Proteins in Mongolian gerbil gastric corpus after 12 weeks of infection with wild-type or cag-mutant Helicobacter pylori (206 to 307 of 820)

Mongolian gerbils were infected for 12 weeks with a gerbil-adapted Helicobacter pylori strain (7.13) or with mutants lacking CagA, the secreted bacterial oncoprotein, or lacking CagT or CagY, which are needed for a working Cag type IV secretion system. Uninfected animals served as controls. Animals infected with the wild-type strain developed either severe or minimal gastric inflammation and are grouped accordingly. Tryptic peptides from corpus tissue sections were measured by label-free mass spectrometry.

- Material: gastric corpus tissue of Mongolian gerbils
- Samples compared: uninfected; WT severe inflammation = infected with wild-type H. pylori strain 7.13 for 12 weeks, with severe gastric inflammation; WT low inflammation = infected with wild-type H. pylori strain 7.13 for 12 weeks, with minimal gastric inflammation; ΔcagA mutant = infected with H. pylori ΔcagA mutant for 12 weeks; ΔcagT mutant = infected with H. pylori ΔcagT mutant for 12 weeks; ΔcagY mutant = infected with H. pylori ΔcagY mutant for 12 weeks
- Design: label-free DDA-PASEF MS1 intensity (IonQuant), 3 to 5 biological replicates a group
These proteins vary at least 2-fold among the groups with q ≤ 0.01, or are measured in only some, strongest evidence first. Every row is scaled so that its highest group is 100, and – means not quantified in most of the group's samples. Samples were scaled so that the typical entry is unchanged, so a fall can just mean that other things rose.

- XP_021516075.1: uninfected = –, WT severe inflammation = 100, WT low inflammation = 18, ΔcagA mutant = –, ΔcagT mutant = –, ΔcagY mutant = 12
- XP_021494794.1, isoform X1: uninfected = 100, WT severe inflammation = 12, WT low inflammation = 91, ΔcagA mutant = 83, ΔcagT mutant = 100, ΔcagY mutant = 79
- XP_021502454.1, protein Snapin: uninfected = 8, WT severe inflammation = 5, WT low inflammation = 84, ΔcagA mutant = –, ΔcagT mutant = –, ΔcagY mutant = 100
- XP_021492351.1, [Meriones unguiculatus]: uninfected = 74, WT severe inflammation = 22, WT low inflammation = 59, ΔcagA mutant = 58, ΔcagT mutant = 75, ΔcagY mutant = 100
- XP_021494060.1, domain-binding protein 1-like protein 1 isoform X1: uninfected = 18, WT severe inflammation = 100, WT low inflammation = 9, ΔcagA mutant = –, ΔcagT mutant = 8, ΔcagY mutant = 13
- XP_021518026.1, factor H-like: uninfected = –, WT severe inflammation = 100, WT low inflammation = 8, ΔcagA mutant = –, ΔcagT mutant = 15, ΔcagY mutant = 12
- XP_021498601.1, marrow proteoglycan: uninfected = –, WT severe inflammation = 100, WT low inflammation = 7, ΔcagA mutant = 8, ΔcagT mutant = –, ΔcagY mutant = –
- XP_021515433.1, kinase COQ8A: uninfected = 45, WT severe inflammation = 8, WT low inflammation = 100, ΔcagA mutant = 23, ΔcagT mutant = 54, ΔcagY mutant = 51
- XP_021517132.1, complex subunit Mic60: uninfected = 86, WT severe inflammation = 24, WT low inflammation = 75, ΔcagA mutant = 100, ΔcagT mutant = 86, ΔcagY mutant = 70
- XP_021489043.1, protein 2/3 complex subunit 5-like protein: uninfected = 80, WT severe inflammation = 11, WT low inflammation = 36, ΔcagA mutant = –, ΔcagT mutant = 100, ΔcagY mutant = 43
- XP_021513976.1, splicing factor 4: uninfected = 63, WT severe inflammation = 6, WT low inflammation = 95, ΔcagA mutant = 100, ΔcagT mutant = 36, ΔcagY mutant = 92
- XP_021517188.1, dehydrogenase kinase: uninfected = –, WT severe inflammation = 100, WT low inflammation = 11, ΔcagA mutant = –, ΔcagT mutant = –, ΔcagY mutant = 10
- XP_021493997.1, receptor coactivator 5 isoform X1: uninfected = –, WT severe inflammation = 100, WT low inflammation = 22, ΔcagA mutant = –, ΔcagT mutant = –, ΔcagY mutant = 17
- XP_021504287.1, matrix-associated actin-dependent regulator of chromatin subfamily A member 5: uninfected = 16, WT severe inflammation = 100, WT low inflammation = 16, ΔcagA mutant = –, ΔcagT mutant = 10, ΔcagY mutant = 15
- XP_021491382.1, giant larvae protein homolog 2: uninfected = 93, WT severe inflammation = 25, WT low inflammation = 63, ΔcagA mutant = 100, ΔcagT mutant = 78, ΔcagY mutant = 66
- XP_021513092.1, subunit beta type-1: uninfected = 21, WT severe inflammation = 100, WT low inflammation = 28, ΔcagA mutant = 19, ΔcagT mutant = 26, ΔcagY mutant = 21
- XP_021517875.1, chain specific acyl-CoA dehydrogenase: uninfected = 83, WT severe inflammation = 17, WT low inflammation = 100, ΔcagA mutant = 74, ΔcagT mutant = 88, ΔcagY mutant = 58
- XP_021482625.1, c oxidase subunit 7C: uninfected = 71, WT severe inflammation = 17, WT low inflammation = 54, ΔcagA mutant = 100, ΔcagT mutant = 64, ΔcagY mutant = 62
- XP_021497108.1, GTPase-activating-like protein IQGAP2: uninfected = 97, WT severe inflammation = 30, WT low inflammation = 91, ΔcagA mutant = 92, ΔcagT mutant = 100, ΔcagY mutant = 76
- XP_021510471.1, synthase: uninfected = 91, WT severe inflammation = 26, WT low inflammation = 81, ΔcagA mutant = 100, ΔcagT mutant = 89, ΔcagY mutant = 59
- XP_021486459.1, translation initiation factor 4 gamma 3 isoform X1: uninfected = 30, WT severe inflammation = 100, WT low inflammation = 23, ΔcagA mutant = 22, ΔcagT mutant = 34, ΔcagY mutant = 48
- XP_021510002.1, dehydrogenase: uninfected = 97, WT severe inflammation = 31, WT low inflammation = 89, ΔcagA mutant = 94, ΔcagT mutant = 100, ΔcagY mutant = 93
- XP_021496151.1, leucine-rich nuclear phosphoprotein 32 family member A isoform X1: uninfected = 24, WT severe inflammation = 100, WT low inflammation = 25, ΔcagA mutant = 25, ΔcagT mutant = 28, ΔcagY mutant = 19
- XP_021502192.1, dehydrogenase [ubiquinone] 1 alpha subcomplex subunit 6: uninfected = 100, WT severe inflammation = 25, WT low inflammation = 87, ΔcagA mutant = 69, ΔcagT mutant = 100, ΔcagY mutant = 71
- XP_021503930.1, beta isoform X1: uninfected = –, WT severe inflammation = 9, WT low inflammation = –, ΔcagA mutant = –, ΔcagT mutant = 100, ΔcagY mutant = 85
- XP_021511366.1, specific acyl-CoA dehydrogenase: uninfected = 100, WT severe inflammation = 28, WT low inflammation = 96, ΔcagA mutant = 88, ΔcagT mutant = 95, ΔcagY mutant = 76
- XP_021487828.1, dehydrogenase [ubiquinone] 1 beta subcomplex subunit 2: uninfected = 90, WT severe inflammation = 20, WT low inflammation = 100, ΔcagA mutant = 65, ΔcagT mutant = 87, ΔcagY mutant = 71
- XP_021488346.1, dehydrogenase: uninfected = 83, WT severe inflammation = 26, WT low inflammation = 96, ΔcagA mutant = 100, ΔcagT mutant = 91, ΔcagY mutant = 62
- XP_021500156.1, 9 superfamily member 2: uninfected = 18, WT severe inflammation = 100, WT low inflammation = 35, ΔcagA mutant = 25, ΔcagT mutant = 33, ΔcagY mutant = 23
- XP_021515807.1, coenzyme A transferase 1: uninfected = 100, WT severe inflammation = 19, WT low inflammation = 78, ΔcagA mutant = 92, ΔcagT mutant = 69, ΔcagY mutant = 56
- XP_021490789.1, finger CCCH-type antiviral protein 1-like: uninfected = 17, WT severe inflammation = 100, WT low inflammation = 15, ΔcagA mutant = –, ΔcagT mutant = 12, ΔcagY mutant = 19
- XP_021500950.1, [Meriones unguiculatus]: uninfected = 67, WT severe inflammation = 8, WT low inflammation = 100, ΔcagA mutant = 70, ΔcagT mutant = 86, ΔcagY mutant = 75
- XP_021487212.1, c oxidase subunit 5B: uninfected = 100, WT severe inflammation = 22, WT low inflammation = 85, ΔcagA mutant = 81, ΔcagT mutant = 85, ΔcagY mutant = 83
- XP_021487927.1, RNA helicase DDX39A isoform X1: uninfected = 23, WT severe inflammation = 100, WT low inflammation = 28, ΔcagA mutant = 28, ΔcagT mutant = 34, ΔcagY mutant = 24
- XP_021518790.1, modifier-activating enzyme 6 isoform X1: uninfected = 21, WT severe inflammation = 100, WT low inflammation = 26, ΔcagA mutant = 35, ΔcagT mutant = 26, ΔcagY mutant = 31
- XP_021514453.1, synthase F(0) complex subunit B1: uninfected = 80, WT severe inflammation = 23, WT low inflammation = 72, ΔcagA mutant = 100, ΔcagT mutant = 82, ΔcagY mutant = 66
- XP_021497607.1, dehydrogenase [ubiquinone] iron-sulfur protein 7: uninfected = 78, WT severe inflammation = 18, WT low inflammation = 100, ΔcagA mutant = 46, ΔcagT mutant = 91, ΔcagY mutant = 79
- XP_021508768.1, snRNP-associated SURP motif-containing protein isoform X1: uninfected = 54, WT severe inflammation = 100, WT low inflammation = 17, ΔcagA mutant = 27, ΔcagT mutant = 14, ΔcagY mutant = 19
- XP_021505014.1, dehydrogenase: uninfected = 94, WT severe inflammation = 25, WT low inflammation = 84, ΔcagA mutant = 100, ΔcagT mutant = 87, ΔcagY mutant = 69
- XP_021517971.1, nucleotide-binding protein G(i) subunit alpha-2: uninfected = 27, WT severe inflammation = 100, WT low inflammation = 35, ΔcagA mutant = 25, ΔcagT mutant = 27, ΔcagY mutant = 27
- XP_021509298.1, iron-sulfur domain-containing protein 2: uninfected = 34, WT severe inflammation = 100, WT low inflammation = 23, ΔcagA mutant = 19, ΔcagT mutant = 26, ΔcagY mutant = 16
- XP_021515777.1, protein kinase catalytic subunit alpha-1: uninfected = 27, WT severe inflammation = 100, WT low inflammation = 23, ΔcagA mutant = –, ΔcagT mutant = 27, ΔcagY mutant = 24
- XP_021512512.1, synthase 2 isoform X1: uninfected = –, WT severe inflammation = 100, WT low inflammation = 23, ΔcagA mutant = –, ΔcagT mutant = 28, ΔcagY mutant = 13
- XP_021497192.1, c oxidase subunit 4 isoform 1: uninfected = 92, WT severe inflammation = 28, WT low inflammation = 96, ΔcagA mutant = 100, ΔcagT mutant = 99, ΔcagY mutant = 81
- XP_021489421.1, homology domain-containing family A member 6 isoform X1: uninfected = –, WT severe inflammation = 100, WT low inflammation = 18, ΔcagA mutant = –, ΔcagT mutant = –, ΔcagY mutant = 14
- XP_021511268.1, iron-sulfur domain-containing protein 1: uninfected = 100, WT severe inflammation = 26, WT low inflammation = 91, ΔcagA mutant = 100, ΔcagT mutant = 86, ΔcagY mutant = 88
- XP_021486663.1, LIM protein 1 isoform X1: uninfected = 80, WT severe inflammation = 24, WT low inflammation = 77, ΔcagA mutant = 65, ΔcagT mutant = 87, ΔcagY mutant = 100
- XP_021487622.1, ligase: uninfected = 93, WT severe inflammation = 22, WT low inflammation = 100, ΔcagA mutant = 97, ΔcagT mutant = 87, ΔcagY mutant = 77
- XP_021507388.1, dehydrogenase [ubiquinone] 1 alpha subcomplex subunit 2: uninfected = 100, WT severe inflammation = 24, WT low inflammation = 80, ΔcagA mutant = 82, ΔcagT mutant = 74, ΔcagY mutant = 69
- XP_021505542.1, kinase U-type: uninfected = 100, WT severe inflammation = 24, WT low inflammation = 95, ΔcagA mutant = 96, ΔcagT mutant = 78, ΔcagY mutant = 80
- XP_021494463.1, dehydrogenase [ubiquinone] 1 alpha subcomplex subunit 5: uninfected = 69, WT severe inflammation = 18, WT low inflammation = 52, ΔcagA mutant = 100, ΔcagT mutant = 62, ΔcagY mutant = 57
- XP_021484642.1, partial: uninfected = 100, WT severe inflammation = 27, WT low inflammation = 82, ΔcagA mutant = 91, ΔcagT mutant = 88, ΔcagY mutant = 74
- XP_021483259.1, ribosomal protein L34: uninfected = 84, WT severe inflammation = 22, WT low inflammation = 65, ΔcagA mutant = 100, ΔcagT mutant = 65, ΔcagY mutant = 64
- XP_021491390.1, [Meriones unguiculatus]: uninfected = 100, WT severe inflammation = 31, WT low inflammation = 75, ΔcagA mutant = 93, ΔcagT mutant = 98, ΔcagY mutant = 77
- YP_008994658.1, c oxidase subunit II: uninfected = 88, WT severe inflammation = 26, WT low inflammation = 76, ΔcagA mutant = 100, ΔcagT mutant = 78, ΔcagY mutant = 58
- XP_021517567.1, protein 1: uninfected = –, WT severe inflammation = 100, WT low inflammation = 14, ΔcagA mutant = –, ΔcagT mutant = 18, ΔcagY mutant = 14
- XP_021486611.1, domain-containing protein D2: uninfected = 38, WT severe inflammation = 100, WT low inflammation = 31, ΔcagA mutant = 34, ΔcagT mutant = 30, ΔcagY mutant = 30
- XP_021496841.1, c oxidase assembly factor 3 homolog: uninfected = 87, WT severe inflammation = 30, WT low inflammation = 73, ΔcagA mutant = 100, ΔcagT mutant = 90, ΔcagY mutant = 77
- XP_021486809.1, phosphoribosyltransferase: uninfected = 28, WT severe inflammation = 100, WT low inflammation = 45, ΔcagA mutant = 31, ΔcagT mutant = 39, ΔcagY mutant = 41
- XP_021500757.1, oxidase 2: uninfected = 13, WT severe inflammation = 100, WT low inflammation = –, ΔcagA mutant = –, ΔcagT mutant = –, ΔcagY mutant = –
- XP_021499439.1, activator BRG1 isoform X1: uninfected = 21, WT severe inflammation = 100, WT low inflammation = 23, ΔcagA mutant = 17, ΔcagT mutant = 18, ΔcagY mutant = 22
- XP_021483265.1, vesicle-associated protein: uninfected = 100, WT severe inflammation = 30, WT low inflammation = 88, ΔcagA mutant = 98, ΔcagT mutant = 90, ΔcagY mutant = 83
- XP_021506651.1, 4.1-like protein 1 isoform X5: uninfected = 100, WT severe inflammation = 32, WT low inflammation = 90, ΔcagA mutant = 73, ΔcagT mutant = 97, ΔcagY mutant = 96
- XP_021488326.1, [Meriones unguiculatus]: uninfected = 21, WT severe inflammation = 100, WT low inflammation = 28, ΔcagA mutant = 20, ΔcagT mutant = 21, ΔcagY mutant = 19
- XP_021516617.1, proteasome non-ATPase regulatory subunit 5: uninfected = 23, WT severe inflammation = 100, WT low inflammation = 27, ΔcagA mutant = –, ΔcagT mutant = 30, ΔcagY mutant = 8
- XP_021496387.1, complex subunit 1 isoform X1: uninfected = 71, WT severe inflammation = 14, WT low inflammation = 52, ΔcagA mutant = –, ΔcagT mutant = –, ΔcagY mutant = 100
- XP_021498540.1, complex subunit SSRP1: uninfected = 22, WT severe inflammation = 100, WT low inflammation = 21, ΔcagA mutant = 22, ΔcagT mutant = –, ΔcagY mutant = 23
- XP_021503148.1, carboxyl-terminal hydrolase isozyme L5 isoform X1: uninfected = –, WT severe inflammation = 100, WT low inflammation = 20, ΔcagA mutant = –, ΔcagT mutant = 25, ΔcagY mutant = 28
- XP_021499463.1, exchanger 1: uninfected = 47, WT severe inflammation = 17, WT low inflammation = 72, ΔcagA mutant = 100, ΔcagT mutant = 81, ΔcagY mutant = 88
- XP_021498807.1, isoform X1: uninfected = 73, WT severe inflammation = 11, WT low inflammation = 88, ΔcagA mutant = 67, ΔcagT mutant = 89, ΔcagY mutant = 100
- XP_021505272.1, dehydrogenase [ubiquinone] 1 beta subcomplex subunit 8: uninfected = 100, WT severe inflammation = 30, WT low inflammation = 92, ΔcagA mutant = 97, ΔcagT mutant = 96, ΔcagY mutant = 79
- XP_021516511.1, isoform X1: uninfected = 19, WT severe inflammation = 100, WT low inflammation = 33, ΔcagA mutant = 29, ΔcagT mutant = 34, ΔcagY mutant = 23
- XP_021493721.1, synthase 1: uninfected = 20, WT severe inflammation = 100, WT low inflammation = 23, ΔcagA mutant = 34, ΔcagT mutant = 29, ΔcagY mutant = 26
- XP_021508209.1: uninfected = 33, WT severe inflammation = 100, WT low inflammation = 30, ΔcagA mutant = 46, ΔcagT mutant = 28, ΔcagY mutant = 31
- XP_021484182.1, kinase Lyn-like: uninfected = 20, WT severe inflammation = 100, WT low inflammation = 20, ΔcagA mutant = –, ΔcagT mutant = 14, ΔcagY mutant = 20
- XP_021490288.1, beta chain: uninfected = 27, WT severe inflammation = 100, WT low inflammation = 20, ΔcagA mutant = 18, ΔcagT mutant = 21, ΔcagY mutant = 18
- XP_021520416.1, repeat domain-containing protein 17 isoform X1: uninfected = 74, WT severe inflammation = 18, WT low inflammation = 38, ΔcagA mutant = 100, ΔcagT mutant = 68, ΔcagY mutant = 56
- XP_021519595.1, gamma-glutamyltransferase 2: uninfected = 31, WT severe inflammation = 100, WT low inflammation = 36, ΔcagA mutant = 38, ΔcagT mutant = 31, ΔcagY mutant = 29
- XP_021483157.1, synthase: uninfected = 35, WT severe inflammation = 100, WT low inflammation = 44, ΔcagA mutant = 25, ΔcagT mutant = 37, ΔcagY mutant = 36
- XP_021495872.1, phosphatase 2A 56 kDa regulatory subunit delta isoform isoform X1: uninfected = –, WT severe inflammation = 100, WT low inflammation = 18, ΔcagA mutant = –, ΔcagT mutant = 21, ΔcagY mutant = 19
- XP_021497948.1, deacetylase MACROD1 isoform X3: uninfected = 72, WT severe inflammation = 16, WT low inflammation = 84, ΔcagA mutant = 100, ΔcagT mutant = 79, ΔcagY mutant = 92
- XP_021509387.1, cholesterol ester hydrolase 1: uninfected = 21, WT severe inflammation = 100, WT low inflammation = 21, ΔcagA mutant = 20, ΔcagT mutant = 34, ΔcagY mutant = 17
- XP_021491177.1, cytosolic type isoform X2: uninfected = 21, WT severe inflammation = 100, WT low inflammation = 15, ΔcagA mutant = –, ΔcagT mutant = 20, ΔcagY mutant = 16
- XP_021498719.1, deprivation-response protein: uninfected = 68, WT severe inflammation = 16, WT low inflammation = 65, ΔcagA mutant = 52, ΔcagT mutant = 54, ΔcagY mutant = 100
- XP_021512391.1, SUMO-protein ligase RanBP2 isoform X1: uninfected = 38, WT severe inflammation = 100, WT low inflammation = 46, ΔcagA mutant = 19, ΔcagT mutant = 37, ΔcagY mutant = 38
- XP_021490885.1, inhibitor heavy chain H4 isoform X1: uninfected = 21, WT severe inflammation = 100, WT low inflammation = 15, ΔcagA mutant = 21, ΔcagT mutant = 35, ΔcagY mutant = 16
- XP_021505197.1, dehydrogenase [ubiquinone] 1 alpha subcomplex subunit 3: uninfected = 74, WT severe inflammation = 27, WT low inflammation = 79, ΔcagA mutant = 88, ΔcagT mutant = 100, ΔcagY mutant = 88
- XP_021508226.1, subunit beta type-2: uninfected = 16, WT severe inflammation = 100, WT low inflammation = 26, ΔcagA mutant = –, ΔcagT mutant = 14, ΔcagY mutant = 23
- XP_021487932.1, kinase N1 isoform X2: uninfected = 26, WT severe inflammation = 100, WT low inflammation = 14, ΔcagA mutant = 32, ΔcagT mutant = 16, ΔcagY mutant = 28
- XP_021488043.1, dehydrogenase: uninfected = 24, WT severe inflammation = 100, WT low inflammation = 43, ΔcagA mutant = 14, ΔcagT mutant = 25, ΔcagY mutant = 22
- XP_021504902.1, N-acetylgalactosaminyltransferase 1: uninfected = 32, WT severe inflammation = 100, WT low inflammation = 32, ΔcagA mutant = 31, ΔcagT mutant = 24, ΔcagY mutant = 21
- XP_021513373.1, ubiquitin-protein ligase BRE1A: uninfected = –, WT severe inflammation = 100, WT low inflammation = 18, ΔcagA mutant = –, ΔcagT mutant = –, ΔcagY mutant = 18
- XP_021490728.1, coupled receptor family C group 5 member C isoform X1: uninfected = 99, WT severe inflammation = 11, WT low inflammation = 65, ΔcagA mutant = 100, ΔcagT mutant = 66, ΔcagY mutant = 77
- XP_021502206.1, GTPase-activating protein 1: uninfected = 38, WT severe inflammation = 100, WT low inflammation = 36, ΔcagA mutant = 33, ΔcagT mutant = 35, ΔcagY mutant = 30
- XP_021498096.1, cycle and apoptosis regulator protein 2 isoform X1: uninfected = 18, WT severe inflammation = 100, WT low inflammation = 20, ΔcagA mutant = 24, ΔcagT mutant = 23, ΔcagY mutant = 27
- XP_021507539.1, protein MTA2 isoform X1: uninfected = 25, WT severe inflammation = 100, WT low inflammation = 25, ΔcagA mutant = 20, ΔcagT mutant = 26, ΔcagY mutant = 24
- XP_021487947.1, [Meriones unguiculatus]: uninfected = 87, WT severe inflammation = 27, WT low inflammation = 69, ΔcagA mutant = 100, ΔcagT mutant = 70, ΔcagY mutant = 83
- XP_021511914.1, transfer flavoprotein subunit alpha: uninfected = 92, WT severe inflammation = 32, WT low inflammation = 100, ΔcagA mutant = 99, ΔcagT mutant = 98, ΔcagY mutant = 81
- XP_021515540.1, fibulin-like extracellular matrix protein 1: uninfected = 15, WT severe inflammation = 100, WT low inflammation = 13, ΔcagA mutant = 18, ΔcagT mutant = –, ΔcagY mutant = 16
- XP_021489216.1, amphipathic helix protein Sin3a isoform X1: uninfected = 30, WT severe inflammation = 100, WT low inflammation = 28, ΔcagA mutant = 51, ΔcagT mutant = 33, ΔcagY mutant = 29
- XP_021504379.1, microtubule-associated protein-like 4 isoform X1: uninfected = 26, WT severe inflammation = 100, WT low inflammation = 30, ΔcagA mutant = 32, ΔcagT mutant = 32, ΔcagY mutant = 37
- XP_021511280.1, protein Rab-9A: uninfected = –, WT severe inflammation = 100, WT low inflammation = –, ΔcagA mutant = –, ΔcagT mutant = –, ΔcagY mutant = 18